**Serum polar metabolites (positive-mode reversed phase) in adult male mice after maternal and postweaning high-fat diet**

In this mouse model of maternal obesity, dams ate a high-fat or control diet during gestation, and during lactation as well in some groups. Their male offspring were then fed either control or high-fat diet, and serum was collected at 11–12 weeks of age. The wider study asks whether maternal obesity programmes the liver's resident macrophages (Kupffer cells) in a way that predisposes the offspring to fatty liver disease.

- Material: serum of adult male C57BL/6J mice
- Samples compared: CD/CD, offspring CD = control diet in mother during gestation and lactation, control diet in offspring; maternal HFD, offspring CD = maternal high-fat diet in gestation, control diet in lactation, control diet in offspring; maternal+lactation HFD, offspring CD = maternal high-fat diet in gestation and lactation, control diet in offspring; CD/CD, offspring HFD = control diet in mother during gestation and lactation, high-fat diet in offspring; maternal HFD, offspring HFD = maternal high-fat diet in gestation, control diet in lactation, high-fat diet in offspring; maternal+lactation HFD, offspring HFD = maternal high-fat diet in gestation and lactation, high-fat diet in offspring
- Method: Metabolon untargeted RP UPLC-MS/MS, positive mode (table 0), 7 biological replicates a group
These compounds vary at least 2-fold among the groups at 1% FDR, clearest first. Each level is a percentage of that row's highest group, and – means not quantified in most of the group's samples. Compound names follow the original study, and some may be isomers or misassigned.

- 2-Aminoheptanoic acid [CD/CD, offspring CD = 100, maternal HFD, offspring CD = 34, maternal+lactation HFD, offspring CD = 20, CD/CD, offspring HFD = 3, maternal HFD, offspring HFD = 3, maternal+lactation HFD, offspring HFD = 3]
- Dimethyl sulfone [CD/CD, offspring CD = 90, maternal HFD, offspring CD = 41, maternal+lactation HFD, offspring CD = 29, CD/CD, offspring HFD = 100, maternal HFD, offspring HFD = 51, maternal+lactation HFD, offspring HFD = 33]
- Methionine sulfone [CD/CD, offspring CD = 100, maternal HFD, offspring CD = 43, maternal+lactation HFD, offspring CD = 67, CD/CD, offspring HFD = 23, maternal HFD, offspring HFD = 23, maternal+lactation HFD, offspring HFD = 24]
- Methyl glucopyranoside [CD/CD, offspring CD = 100, maternal HFD, offspring CD = 66, maternal+lactation HFD, offspring CD = 55, CD/CD, offspring HFD = 32, maternal HFD, offspring HFD = 31, maternal+lactation HFD, offspring HFD = 26]
- CMP [CD/CD, offspring CD = 45, maternal HFD, offspring CD = 22, maternal+lactation HFD, offspring CD = 34, CD/CD, offspring HFD = 100, maternal HFD, offspring HFD = 70, maternal+lactation HFD, offspring HFD = 63]
- Imidazolepropionic acid [CD/CD, offspring CD = 78, maternal HFD, offspring CD = 28, maternal+lactation HFD, offspring CD = 30, CD/CD, offspring HFD = 44, maternal HFD, offspring HFD = 43, maternal+lactation HFD, offspring HFD = 100]
- gamma-Glutamylmethionine [CD/CD, offspring CD = 100, maternal HFD, offspring CD = 65, maternal+lactation HFD, offspring CD = 68, CD/CD, offspring HFD = 43, maternal HFD, offspring HFD = 32, maternal+lactation HFD, offspring HFD = 30]
- N-alpha-Acetylornithine [CD/CD, offspring CD = 100, maternal HFD, offspring CD = 55, maternal+lactation HFD, offspring CD = 75, CD/CD, offspring HFD = 39, maternal HFD, offspring HFD = 51, maternal+lactation HFD, offspring HFD = 50]
- Methionine sulfoxide [CD/CD, offspring CD = 100, maternal HFD, offspring CD = 58, maternal+lactation HFD, offspring CD = 54, CD/CD, offspring HFD = 34, maternal HFD, offspring HFD = 41, maternal+lactation HFD, offspring HFD = 40]
- N-Glycolylneuraminic acid [CD/CD, offspring CD = 72, maternal HFD, offspring CD = 57, maternal+lactation HFD, offspring CD = 39, CD/CD, offspring HFD = 89, maternal HFD, offspring HFD = 56, maternal+lactation HFD, offspring HFD = 100]
- 1-Pyrroline-5-carboxylic acid [CD/CD, offspring CD = 55, maternal HFD, offspring CD = 34, maternal+lactation HFD, offspring CD = 100, CD/CD, offspring HFD = 37, maternal HFD, offspring HFD = 44, maternal+lactation HFD, offspring HFD = 37]
- Guanidoacetic acid [CD/CD, offspring CD = 63, maternal HFD, offspring CD = 38, maternal+lactation HFD, offspring CD = 100, CD/CD, offspring HFD = 53, maternal HFD, offspring HFD = 40, maternal+lactation HFD, offspring HFD = 48]
- 1-Methyl-5-imidazoleacetic acid [CD/CD, offspring CD = 65, maternal HFD, offspring CD = 79, maternal+lactation HFD, offspring CD = 45, CD/CD, offspring HFD = 100, maternal HFD, offspring HFD = 90, maternal+lactation HFD, offspring HFD = 78]
- Ornithine [CD/CD, offspring CD = 86, maternal HFD, offspring CD = 100, maternal+lactation HFD, offspring CD = 96, CD/CD, offspring HFD = 46, maternal HFD, offspring HFD = 49, maternal+lactation HFD, offspring HFD = 89]

Several methionine-related and oxidation products, including methionine sulfoxide, methionine sulfone and gamma-glutamylmethionine, are highest in offspring of control-fed dams kept on control diet. 2-Aminoheptanoic acid and methyl glucopyranoside fall steeply whenever the offspring eat high-fat diet. Compounds such as methyl glucopyranoside are probably of dietary origin, so some differences may reflect diet composition rather than host metabolism.